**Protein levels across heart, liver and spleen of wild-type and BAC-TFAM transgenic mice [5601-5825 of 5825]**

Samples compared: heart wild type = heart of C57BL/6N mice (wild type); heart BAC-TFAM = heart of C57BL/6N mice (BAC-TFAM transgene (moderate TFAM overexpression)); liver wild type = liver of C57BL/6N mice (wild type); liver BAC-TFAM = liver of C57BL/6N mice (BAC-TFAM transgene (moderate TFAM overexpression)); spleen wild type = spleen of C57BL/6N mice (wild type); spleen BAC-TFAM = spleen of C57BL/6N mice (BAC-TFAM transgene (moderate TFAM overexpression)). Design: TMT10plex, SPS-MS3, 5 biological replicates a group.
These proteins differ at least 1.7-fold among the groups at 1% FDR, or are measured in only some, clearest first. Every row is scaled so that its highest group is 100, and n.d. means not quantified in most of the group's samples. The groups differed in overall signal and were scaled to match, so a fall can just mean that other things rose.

| symbol | name | heart wild type | heart BAC-TFAM | liver wild type | liver BAC-TFAM | spleen wild type | spleen BAC-TFAM |
| --- | --- | --- | --- | --- | --- | --- | --- |
| Adh4 | All-trans-retinol dehydrogenase [NAD(+)] ADH4 | n.d. | n.d. | 78 | 100 | n.d. | n.d. |
| Hao1 | 2-Hydroxyacid oxidase 1 | n.d. | n.d. | 80 | 100 | n.d. | n.d. |
| Mug2 | Murinoglobulin-2 | n.d. | n.d. | 83 | 100 | n.d. | n.d. |
| Ugt2b1 | UDP-glucuronosyltransferase | n.d. | n.d. | 100 | 81 | n.d. | n.d. |
| Cyp2d26 | Cytochrome P450 2D26 | n.d. | n.d. | 80 | 100 | n.d. | n.d. |
| Tcap | Telethonin | 100 | 86 | n.d. | n.d. | n.d. | n.d. |
| Pipox | Peroxisomal sarcosine oxidase | n.d. | n.d. | 82 | 100 | n.d. | n.d. |
| Ripor2 | Rho family-interacting cell polarization regulator 2 | n.d. | n.d. | n.d. | n.d. | 100 | 88 |
| Man1a1 | Mannosyl-oligosaccharide 1,2-alpha-mannosidase IA | n.d. | n.d. | 100 | 82 | 90 | 87 |
| Sgcg | Gamma-sarcoglycan | 100 | 88 | n.d. | n.d. | n.d. | n.d. |
| Fbp2 | Fructose-1,6-bisphosphatase isozyme 2 | 87 | 100 | n.d. | n.d. | n.d. | n.d. |
| Aspdh | Aspartate dehydrogenase domain-containing protein | n.d. | n.d. | 81 | 100 | n.d. | n.d. |
| Nrap | Nebulin-related-anchoring protein | 100 | 88 | n.d. | n.d. | n.d. | n.d. |
| Hykk | Hydroxylysine kinase | n.d. | n.d. | 84 | 100 | n.d. | n.d. |
| Gckr | Glucokinase regulatory protein | n.d. | n.d. | 84 | 100 | n.d. | n.d. |
| Xylb | Xylulose kinase | n.d. | n.d. | 86 | 100 | n.d. | n.d. |
| Cyp4v2 | Cytochrome P450 4V2 | n.d. | n.d. | 100 | 81 | n.d. | n.d. |
| Ces1e | Carboxylesterase 1E | n.d. | n.d. | 86 | 100 | n.d. | n.d. |
| Cyp2a5 | Cytochrome P450 2A5 | n.d. | n.d. | 100 | 82 | n.d. | n.d. |
| Acnat1 | Acyl-coenzyme A amino acid N-acyltransferase 1 | n.d. | n.d. | 82 | 100 | n.d. | n.d. |
| Itgad | Integrin alpha-D | n.d. | n.d. | n.d. | n.d. | 100 | 87 |
| Sec16b | Protein transport protein Sec16B | n.d. | n.d. | 100 | 87 | n.d. | n.d. |
| Magix | PDZ domain-containing protein MAGIX | n.d. | n.d. | 100 | 85 | n.d. | n.d. |
| Ifi203 | Interferon activated gene 203 | n.d. | n.d. | n.d. | n.d. | 88 | 100 |
| Preb | Guanine nucleotide-exchange factor SEC12 | n.d. | n.d. | 93 | 84 | 99 | 100 |
| Sugct | Succinyl-CoA:glutarate CoA-transferase | n.d. | n.d. | 100 | 86 | n.d. | n.d. |
| Ces2a | Pyrethroid hydrolase Ces2a | n.d. | n.d. | 100 | 87 | n.d. | n.d. |
| Trim54 | Tripartite motif-containing protein 54 | 100 | 90 | n.d. | n.d. | n.d. | n.d. |
| Nags | N-acetylglutamate synthase, mitochondrial | n.d. | n.d. | 100 | 85 | n.d. | n.d. |
| Mtarc1 | Mitochondrial amidoxime-reducing component 1 | n.d. | n.d. | 100 | 85 | n.d. | n.d. |
| Abcc2 | ATP-binding cassette sub-family C member 2 | n.d. | n.d. | 100 | 84 | n.d. | n.d. |
| Errfi1 | ERBB receptor feedback inhibitor 1 | n.d. | n.d. | 100 | 90 | n.d. | n.d. |
| Smc2 | Structural maintenance of chromosomes protein 2 | n.d. | n.d. | n.d. | n.d. | 100 | 90 |
| Ncaph | Condensin complex subunit 2 | n.d. | n.d. | n.d. | n.d. | 100 | 90 |
| Ppp2r3a | 3222402P14Rik protein | 88 | 100 | n.d. | n.d. | n.d. | n.d. |
| Rasal3 | RAS protein activator like-3 | n.d. | n.d. | n.d. | n.d. | 88 | 100 |
| Ryr2 | Ryanodine receptor 2 | 89 | 100 | n.d. | n.d. | n.d. | n.d. |
| Amt | Aminomethyltransferase, mitochondrial | n.d. | n.d. | 86 | 100 | n.d. | n.d. |
| Card11 | Caspase recruitment domain-containing protein 11 | n.d. | n.d. | n.d. | n.d. | 91 | 100 |
| Ttpa | Alpha-tocopherol transfer protein | n.d. | n.d. | 86 | 100 | n.d. | n.d. |
| Aox3 | Aldehyde oxidase 3 | n.d. | n.d. | 100 | 87 | n.d. | n.d. |
| Shroom2 | Protein Shroom2 | n.d. | n.d. | 100 | 89 | n.d. | n.d. |
| Pik3ap1 | Phosphoinositide 3-kinase adapter protein 1 | n.d. | n.d. | 100 | 100 | 86 | 97 |
| Ugt1a6b | UDP-glucuronosyltransferase | n.d. | n.d. | 89 | 100 | n.d. | n.d. |
| Cyp2a12 | Cytochrome P450 2A12 | n.d. | n.d. | 100 | 86 | n.d. | n.d. |
| Mmp9 | Matrix metalloproteinase-9 | n.d. | n.d. | n.d. | n.d. | 100 | 91 |
| Synpo2l | Synaptopodin 2-like protein | 100 | 91 | n.d. | n.d. | n.d. | n.d. |
| Acaa1b | 3-ketoacyl-CoA thiolase B, peroxisomal | n.d. | n.d. | 86 | 100 | n.d. | n.d. |
| Slc22a1 | Solute carrier family 22 member 1 | n.d. | n.d. | 87 | 100 | n.d. | n.d. |
| Wdfy4 | WD repeat- and FYVE domain-containing protein 4 | n.d. | n.d. | n.d. | n.d. | 90 | 100 |
| Tmt1b | Thiol S-methyltransferase TMT1B | n.d. | n.d. | 88 | 100 | n.d. | n.d. |
| Hal | Histidine ammonia-lyase | n.d. | n.d. | 100 | 89 | n.d. | n.d. |
| Agxt2 | Alanine--glyoxylate aminotransferase 2, mitochondrial | n.d. | n.d. | 100 | 87 | n.d. | n.d. |
| Apol9a | Apol9a protein | n.d. | n.d. | 89 | 100 | n.d. | n.d. |
| Ctsg | Cathepsin G | n.d. | n.d. | n.d. | n.d. | 91 | 100 |
| Gchfr | GTP cyclohydrolase 1 feedback regulatory protein | n.d. | n.d. | 89 | 100 | n.d. | n.d. |
| Col6a4 | Collagen alpha-4(VI) chain | n.d. | n.d. | n.d. | n.d. | 92 | 100 |
| Myh2 | Myosin-2 | 100 | 91 | n.d. | n.d. | n.d. | n.d. |
| Unc45b | Protein unc-45 homolog B | 92 | 100 | n.d. | n.d. | n.d. | n.d. |
| Ddc | Aromatic-L-amino-acid decarboxylase | n.d. | n.d. | 100 | 89 | n.d. | n.d. |
| Fsd2 | Fibronectin type III and SPRY domain-containing protein 2 | 89 | 100 | n.d. | n.d. | n.d. | n.d. |
| Slco1b2 | Solute carrier organic anion transporter family member 1B2 | n.d. | n.d. | 90 | 100 | n.d. | n.d. |
| Asgr1 | Asialoglycoprotein receptor 1 | n.d. | n.d. | 90 | 100 | n.d. | n.d. |
| Trim55 | Tripartite motif-containing 55 | 100 | 91 | n.d. | n.d. | n.d. | n.d. |
| Pdk4 | [Pyruvate dehydrogenase (acetyl-transferring)] kinase isozyme 4, mitochondrial | 89 | 100 | n.d. | n.d. | n.d. | n.d. |
| Afmid | Kynurenine formamidase | n.d. | n.d. | 88 | 100 | n.d. | n.d. |
| Slc2a4 | Solute carrier family 2, facilitated glucose transporter member 4 | 100 | 90 | n.d. | n.d. | n.d. | n.d. |
| Sult1c2 | Sulfotransferase 1C2 | n.d. | n.d. | 90 | 100 | n.d. | n.d. |
| Glyat | Glycine N-acyltransferase | n.d. | n.d. | 100 | 88 | n.d. | n.d. |
| Gstm3 | Glutathione S-transferase Mu 3 | n.d. | n.d. | 100 | 90 | n.d. | n.d. |
| Etnppl | Ethanolamine-phosphate phospho-lyase | n.d. | n.d. | 91 | 100 | n.d. | n.d. |
| Afap1l2 | Actin filament-associated protein 1-like 2 | n.d. | n.d. | n.d. | n.d. | 100 | 91 |
| Sec14l4 | SEC14-like protein 4 | n.d. | n.d. | 90 | 100 | n.d. | n.d. |
| Cyp2c69 | Cytochrome P450, family 2, subfamily c, polypeptide 69 | n.d. | n.d. | 100 | 92 | n.d. | n.d. |
| Sult1d1 | Sulfotransferase 1 family member D1 | n.d. | n.d. | 91 | 100 | n.d. | n.d. |
| Gstm6 | Glutathione S-transferase Mu 6 | n.d. | n.d. | 91 | 100 | n.d. | n.d. |
| Spi1 | Transcription factor PU.1 | n.d. | n.d. | n.d. | n.d. | 100 | 92 |
| Slc10a1 | Hepatic sodium/bile acid cotransporter | n.d. | n.d. | 100 | 92 | n.d. | n.d. |
| Tdo2 | Tryptophan 2,3-dioxygenase | n.d. | n.d. | 100 | 90 | n.d. | n.d. |
| Smc4 | Structural maintenance of chromosomes protein 4 | n.d. | n.d. | n.d. | n.d. | 92 | 100 |
| Aadac | Arylacetamide deacetylase | n.d. | n.d. | 91 | 100 | n.d. | n.d. |
| Ikzf1 | DNA-binding protein Ikaros | n.d. | n.d. | n.d. | n.d. | 100 | 92 |
| Myl1 | Myosin light chain 1/3, skeletal muscle isoform | 100 | 92 | n.d. | n.d. | n.d. | n.d. |
| Baat | Bile acid-CoA:amino acid N-acyltransferase | n.d. | n.d. | 100 | 90 | n.d. | n.d. |
| Ces1 | Liver carboxylesterase 1 | n.d. | n.d. | 91 | 100 | n.d. | n.d. |
| Dpys | Dihydropyrimidinase | n.d. | n.d. | 93 | 100 | n.d. | n.d. |
| Cyp2e1 | Cytochrome P450 2E1 | n.d. | n.d. | 100 | 92 | n.d. | n.d. |
| Dhtkd1 | 2-oxoadipate dehydrogenase complex component E1 | n.d. | n.d. | 100 | 91 | n.d. | n.d. |
| Cyp2d22 | Cytochrome P450 | n.d. | n.d. | 100 | 92 | n.d. | n.d. |
| Ugt2b17 | UDP-glucuronosyltransferase 2B17 | n.d. | n.d. | 100 | 91 | n.d. | n.d. |
| Acta1 | Actin, alpha skeletal muscle | 92 | 100 | n.d. | n.d. | n.d. | n.d. |
| Aqp9 | Aquaporin-9 | n.d. | n.d. | 93 | 100 | n.d. | n.d. |
| Hgd | Homogentisate 1,2-dioxygenase | n.d. | n.d. | 100 | 91 | n.d. | n.d. |
| CEFIP | Cardiac-enriched FHL2-interacting protein | 100 | 93 | n.d. | n.d. | n.d. | n.d. |
| Eef1a2 | Elongation factor 1-alpha 2 | 93 | 100 | n.d. | n.d. | n.d. | n.d. |
| Fbxo40 | F-box only protein 40 | 100 | 94 | n.d. | n.d. | n.d. | n.d. |
| Akap6 | A-kinase anchor protein 6 | 100 | 93 | n.d. | n.d. | n.d. | n.d. |
| Nt5dc3 | 5'-nucleotidase domain-containing protein 3 | 94 | 100 | n.d. | n.d. | n.d. | n.d. |
| Sell | L-selectin | n.d. | n.d. | n.d. | n.d. | 92 | 100 |
| Myh4 | Myosin-4 | 94 | 100 | n.d. | n.d. | n.d. | n.d. |
| Ppp1r3a | Protein phosphatase 1 regulatory subunit 3A | 100 | 93 | n.d. | n.d. | n.d. | n.d. |
| Alpk2 | Alpha-protein kinase 2 | 94 | 100 | n.d. | n.d. | n.d. | n.d. |
| Cap2 | Adenylyl cyclase-associated protein 2 | 94 | 100 | n.d. | n.d. | n.d. | n.d. |
| Speg | Striated muscle-specific serine/threonine-protein kinase | 100 | 94 | n.d. | n.d. | n.d. | n.d. |
| Fam83h | Protein FAM83H | n.d. | n.d. | 100 | 94 | n.d. | n.d. |
| Mlf1 | Myeloid leukemia factor 1 | 92 | 100 | n.d. | n.d. | n.d. | n.d. |
| Tnnc1 | Troponin C, slow skeletal and cardiac muscles | 100 | 93 | n.d. | n.d. | n.d. | n.d. |
| Cyp2j5 | Cytochrome P450 2J5 | n.d. | n.d. | 100 | 93 | n.d. | n.d. |
| Keg1 | Glycine N-acyltransferase-like protein Keg1 | n.d. | n.d. | 100 | 94 | n.d. | n.d. |
| Acsm1 | Acyl-coenzyme A synthetase ACSM1, mitochondrial | n.d. | n.d. | 94 | 100 | n.d. | n.d. |
| Pm20d2 | Xaa-Arg dipeptidase | 100 | 94 | n.d. | n.d. | n.d. | n.d. |
| Myot | Myotilin | 100 | 95 | n.d. | n.d. | n.d. | n.d. |
| Shroom1 | Protein Shroom1 | n.d. | n.d. | 100 | 93 | n.d. | n.d. |
| Slc27a5 | Long-chain fatty acid transport protein 5 | n.d. | n.d. | 94 | 100 | n.d. | n.d. |
| Atp2a3 | Sarcoplasmic/endoplasmic reticulum calcium ATPase 3 | n.d. | n.d. | n.d. | n.d. | 93 | 100 |
| Abcb11 | Bile salt export pump | n.d. | n.d. | 100 | 94 | n.d. | n.d. |
| Ftcd | Formimidoyltransferase-cyclodeaminase | n.d. | n.d. | 94 | 100 | n.d. | n.d. |
| Ankrd1 | Ankyrin repeat domain-containing protein 1 | 100 | 94 | n.d. | n.d. | n.d. | n.d. |
| Sh3bgr | SH3 domain-binding glutamic acid-rich protein | 95 | 100 | n.d. | n.d. | n.d. | n.d. |
| Hsd17b2 | Estradiol 17-beta-dehydrogenase 2 | n.d. | n.d. | 100 | 94 | n.d. | n.d. |
| Sptbn2 | Spectrin beta chain | n.d. | n.d. | 100 | 94 | n.d. | n.d. |
| Lsr | Lipolysis-stimulated lipoprotein receptor | n.d. | n.d. | 93 | 100 | n.d. | n.d. |
| Stk26 | Serine/threonine-protein kinase 26 | n.d. | n.d. | n.d. | n.d. | 95 | 100 |
| Obscn | non-specific serine/threonine protein kinase | 100 | 96 | n.d. | n.d. | n.d. | n.d. |
| Myo18b | Myosin XVIIIb | 95 | 100 | n.d. | n.d. | n.d. | n.d. |
| Rpl3l | Large ribosomal subunit protein uL3-like | 100 | 95 | n.d. | n.d. | n.d. | n.d. |
| 1110002E22Rik | Uncharacterized protein C4orf54 homolog | 100 | 96 | n.d. | n.d. | n.d. | n.d. |
| Itgax | Integrin alpha-X | n.d. | n.d. | n.d. | n.d. | 100 | 94 |
| Pdzk1 | Na(+)/H(+) exchange regulatory cofactor NHE-RF3 | n.d. | n.d. | 100 | 94 | n.d. | n.d. |
| Styxl2 | Serine/threonine/tyrosine-interacting-like protein 2 | 95 | 100 | n.d. | n.d. | n.d. | n.d. |
| Ugt2b36 | UDP-glucuronosyltransferase | n.d. | n.d. | 100 | 94 | n.d. | n.d. |
| Perm1 | PGC-1 and ERR-induced regulator in muscle protein 1 | 95 | 100 | n.d. | n.d. | n.d. | n.d. |
| Myo1g | Unconventional myosin-Ig | n.d. | n.d. | n.d. | n.d. | 100 | 94 |
| Rbm20 | RNA-binding protein 20 | 100 | 95 | n.d. | n.d. | n.d. | n.d. |
| Tmbim6 | Bax inhibitor 1 | n.d. | n.d. | 96 | 100 | n.d. | n.d. |
| Eppk1 | Epiplakin | n.d. | n.d. | 95 | 100 | n.d. | n.d. |
| Nfatc1 | Nuclear factor of activated T-cells, cytoplasmic 1 | n.d. | n.d. | n.d. | n.d. | 95 | 100 |
| Cyp2c70 | Cytochrome P450 2C70 | n.d. | n.d. | 100 | 95 | n.d. | n.d. |
| Itga7 | Integrin alpha-7 | 96 | 100 | n.d. | n.d. | n.d. | n.d. |
| Coro6 | Coronin | 96 | 100 | n.d. | n.d. | n.d. | n.d. |
| Hspb3 | Heat shock protein beta-3 | 100 | 95 | n.d. | n.d. | n.d. | n.d. |
| Traf3ip3 | TRAF3-interacting JNK-activating modulator | n.d. | n.d. | n.d. | n.d. | 96 | 100 |
| Rgs18 | Regulator of G-protein signaling 18 | n.d. | n.d. | n.d. | n.d. | 95 | 100 |
| Rasa3 | Ras GTPase-activating protein 3 | n.d. | n.d. | n.d. | n.d. | 95 | 100 |
| Sult1b1 | Sulfotransferase 1B1 | n.d. | n.d. | 100 | 96 | n.d. | n.d. |
| Hspb2 | Heat shock protein beta-2 | 100 | 96 | n.d. | n.d. | n.d. | n.d. |
| Lig1 | DNA ligase 1 | n.d. | n.d. | n.d. | n.d. | 100 | 97 |
| Hsd3b3/Hsd3b2/Hsd3b6 | 3 beta-hydroxysteroid dehydrogenase/Delta 5-->4-isomerase type 3 | n.d. | n.d. | 100 | 96 | n.d. | n.d. |
| Ces3a | Carboxylesterase 3A | n.d. | n.d. | 96 | 100 | n.d. | n.d. |
| Sgca | Alpha-sarcoglycan | 96 | 100 | n.d. | n.d. | n.d. | n.d. |
| Tesc | Calcineurin B homologous protein 3 | 97 | 100 | n.d. | n.d. | n.d. | n.d. |
| Aass | Alpha-aminoadipic semialdehyde synthase, mitochondrial | n.d. | n.d. | 100 | 96 | n.d. | n.d. |
| Fabp2 | Fatty acid-binding protein, intestinal | n.d. | n.d. | 96 | 100 | n.d. | n.d. |
| Cyp3a13 | Cytochrome P450 3A13 | n.d. | n.d. | 100 | 95 | n.d. | n.d. |
| Gldc | Glycine dehydrogenase (decarboxylating), mitochondrial | n.d. | n.d. | 100 | 96 | n.d. | n.d. |
| Ces3b | Carboxylesterase 3B | n.d. | n.d. | 100 | 96 | n.d. | n.d. |
| Arhgap15 | Rho GTPase-activating protein 15 | n.d. | n.d. | n.d. | n.d. | 100 | 96 |
| Slfn1 | Schlafen family member 1 | n.d. | n.d. | n.d. | n.d. | 96 | 100 |
| Hspb7 | Heat shock protein beta-7 | 97 | 100 | n.d. | n.d. | n.d. | n.d. |
| Gimap7 | GTPase, IMAP family member 7 | n.d. | n.d. | n.d. | n.d. | 100 | 96 |
| Otc | Ornithine transcarbamylase, mitochondrial | n.d. | n.d. | 100 | 96 | n.d. | n.d. |
| Plcb2 | 1-phosphatidylinositol 4,5-bisphosphate phosphodiesterase beta-2 | n.d. | n.d. | n.d. | n.d. | 100 | 97 |
| Lin7a | Protein lin-7 homolog A | n.d. | n.d. | 100 | 96 | n.d. | n.d. |
| Agmat | Guanidino acid hydrolase, mitochondrial | n.d. | n.d. | 97 | 100 | n.d. | n.d. |
| Psat1 | Phosphoserine aminotransferase | n.d. | n.d. | n.d. | n.d. | 100 | 97 |
| Fads2 | Acyl-CoA 6-desaturase | n.d. | n.d. | 97 | 100 | n.d. | n.d. |
| Cyp2c37 | Cytochrome P450 2C37 | n.d. | n.d. | 97 | 100 | n.d. | n.d. |
| Slc26a1 | Sulfate anion transporter 1 | n.d. | n.d. | 100 | 97 | n.d. | n.d. |
| Dmgdh | Dimethylglycine dehydrogenase, mitochondrial | n.d. | n.d. | 100 | 97 | n.d. | n.d. |
| Pex1 | Peroxisomal ATPase PEX1 | n.d. | n.d. | 97 | 100 | n.d. | n.d. |
| Gpc1 | Glypican-1 | 97 | 100 | n.d. | n.d. | n.d. | n.d. |
| Xirp1 | Xin actin-binding repeat-containing protein 1 | 100 | 97 | n.d. | n.d. | n.d. | n.d. |
| Alpk3 | Alpha-protein kinase 3 | 98 | 100 | n.d. | n.d. | n.d. | n.d. |
| Fhod3 | FH1/FH2 domain-containing protein 3 | 97 | 100 | n.d. | n.d. | n.d. | n.d. |
| Ogdhl | 2-oxoglutarate dehydrogenase-like, mitochondrial | 97 | 100 | n.d. | n.d. | n.d. | n.d. |
| Prune2 | Protein prune homolog 2 | 97 | 100 | n.d. | n.d. | n.d. | n.d. |
| Ccdc88b | Coiled-coil domain-containing protein 88B | n.d. | n.d. | n.d. | n.d. | 100 | 97 |
| Urad | 2-oxo-4-hydroxy-4-carboxy-5-ureidoimidazoline decarboxylase | n.d. | n.d. | 98 | 100 | n.d. | n.d. |
| Cyp27a1 | Sterol 26-hydroxylase, mitochondrial | n.d. | n.d. | 100 | 97 | n.d. | n.d. |
| Trim72 | Tripartite motif-containing protein 72 | 100 | 98 | n.d. | n.d. | n.d. | n.d. |
| Ugt1a7/Ugt1a2 | UDP-glucuronosyltransferase 1A7 | n.d. | n.d. | 100 | 98 | n.d. | n.d. |
| Hrc | Histidine rich calcium binding protein | 100 | 98 | n.d. | n.d. | n.d. | n.d. |
| Entpd5 | Ectonucleoside triphosphate diphosphohydrolase 5 | n.d. | n.d. | 98 | 100 | n.d. | n.d. |
| Nat8f1 | N-acetyltransferase 8 (GCN5-related) family member 1 | n.d. | n.d. | 100 | 98 | n.d. | n.d. |
| Pbld2 | Phenazine biosynthesis-like domain-containing protein 2 | n.d. | n.d. | 98 | 100 | n.d. | n.d. |
| Coq10a | Coenzyme Q-binding protein COQ10 homolog B, mitochondrial | 98 | 100 | n.d. | n.d. | n.d. | n.d. |
| Tceanc2 | Transcription elongation factor A N-terminal and central domain-containing protein 2 | n.d. | n.d. | n.d. | n.d. | 98 | 100 |
| Ces1f | Carboxylesterase 1F | n.d. | n.d. | 100 | 98 | n.d. | n.d. |
| Acox2 | Peroxisomal acyl-coenzyme A oxidase 2 | n.d. | n.d. | 100 | 98 | n.d. | n.d. |
| Acsl6 | Long-chain-fatty-acid--CoA ligase 6 | 100 | 99 | n.d. | n.d. | n.d. | n.d. |
| Myoz2 | Myozenin-2 | 99 | 100 | n.d. | n.d. | n.d. | n.d. |
| Lmod3 | Leiomodin-3 | 98 | 100 | n.d. | n.d. | n.d. | n.d. |
| Q91Z58 | Uncharacterized protein C6orf132 homolog | n.d. | n.d. | 100 | 98 | n.d. | n.d. |
| Urah | 5-hydroxyisourate hydrolase | n.d. | n.d. | 100 | 99 | n.d. | n.d. |
| Hoga1 | 4-hydroxy-2-oxoglutarate aldolase, mitochondrial | n.d. | n.d. | 100 | 98 | n.d. | n.d. |
| Txlnb | Beta-taxilin | 100 | 98 | n.d. | n.d. | n.d. | n.d. |
| Mlip | Muscular LMNA-interacting protein | 100 | 98 | n.d. | n.d. | n.d. | n.d. |
| Ly9 | T-lymphocyte surface antigen Ly-9 | n.d. | n.d. | n.d. | n.d. | 100 | 99 |
| Cmya5 | Cardiomyopathy-associated protein 5 | 99 | 100 | n.d. | n.d. | n.d. | n.d. |
| Rassf2 | Ras association domain-containing protein 2 | n.d. | n.d. | n.d. | n.d. | 99 | 100 |
| Iyd | Iodotyrosine deiodinase 1 | n.d. | n.d. | 100 | 99 | n.d. | n.d. |
| Art3 | Ecto-ADP-ribosyltransferase 3 | 99 | 100 | n.d. | n.d. | n.d. | n.d. |
| Btk | Tyrosine-protein kinase BTK | n.d. | n.d. | n.d. | n.d. | 99 | 100 |
| Khk | Ketohexokinase | n.d. | n.d. | 99 | 100 | n.d. | n.d. |
| Acsm3 | Acyl-coenzyme A synthetase ACSM3, mitochondrial | n.d. | n.d. | 100 | 99 | n.d. | n.d. |
| Cyp2d10 | Cytochrome P450 2D10 | n.d. | n.d. | 100 | 99 | n.d. | n.d. |
| Ctnna3 | Catenin alpha-3 | 100 | 99 | n.d. | n.d. | n.d. | n.d. |
| Frem2 | FRAS1-related extracellular matrix protein 2 | n.d. | n.d. | n.d. | n.d. | 100 | 99 |
| Cntrl | Centriolin | n.d. | n.d. | n.d. | n.d. | 99 | 100 |
| Cd22 | B-cell receptor CD22 | n.d. | n.d. | n.d. | n.d. | 99 | 100 |
| Grap2 | GRB2-related adaptor protein 2 | n.d. | n.d. | n.d. | n.d. | 99 | 100 |
| Gulo | L-gulonolactone oxidase | n.d. | n.d. | 99 | 100 | n.d. | n.d. |
| Irag2 | Inositol 1,4,5-triphosphate receptor associated 2 | n.d. | n.d. | n.d. | n.d. | 99 | 100 |
| Klhl41 | Kelch-like protein 41 | 100 | 99 | n.d. | n.d. | n.d. | n.d. |
| Casq2 | Calsequestrin-2 | 100 | 99 | n.d. | n.d. | n.d. | n.d. |
| Uhrf1 | E3 ubiquitin-protein ligase UHRF1 | n.d. | n.d. | n.d. | n.d. | 100 | 99 |
| Ptprd | Receptor-type tyrosine-protein phosphatase delta | n.d. | n.d. | 99 | 100 | n.d. | n.d. |
| Mypn | Myopalladin | 99 | 100 | n.d. | n.d. | n.d. | n.d. |
| Smpx | Small muscular protein | 100 | 100 | n.d. | n.d. | n.d. | n.d. |
| Cavin4 | Caveolae-associated protein 4 | 100 | 100 | n.d. | n.d. | n.d. | n.d. |
| Fgd3 | FYVE, RhoGEF and PH domain-containing protein 3 | n.d. | n.d. | n.d. | n.d. | 100 | 100 |
| Clmn | Calmin | n.d. | n.d. | 100 | 100 | n.d. | n.d. |
| Gls2 | Glutaminase liver isoform, mitochondrial | n.d. | n.d. | 100 | 100 | n.d. | n.d. |
| Fgd2 | FYVE, RhoGEF and PH domain-containing protein 2 | n.d. | n.d. | n.d. | n.d. | 100 | 100 |
| Epsti1 | Epithelial-stromal interaction protein 1 | n.d. | n.d. | n.d. | n.d. | 100 | 100 |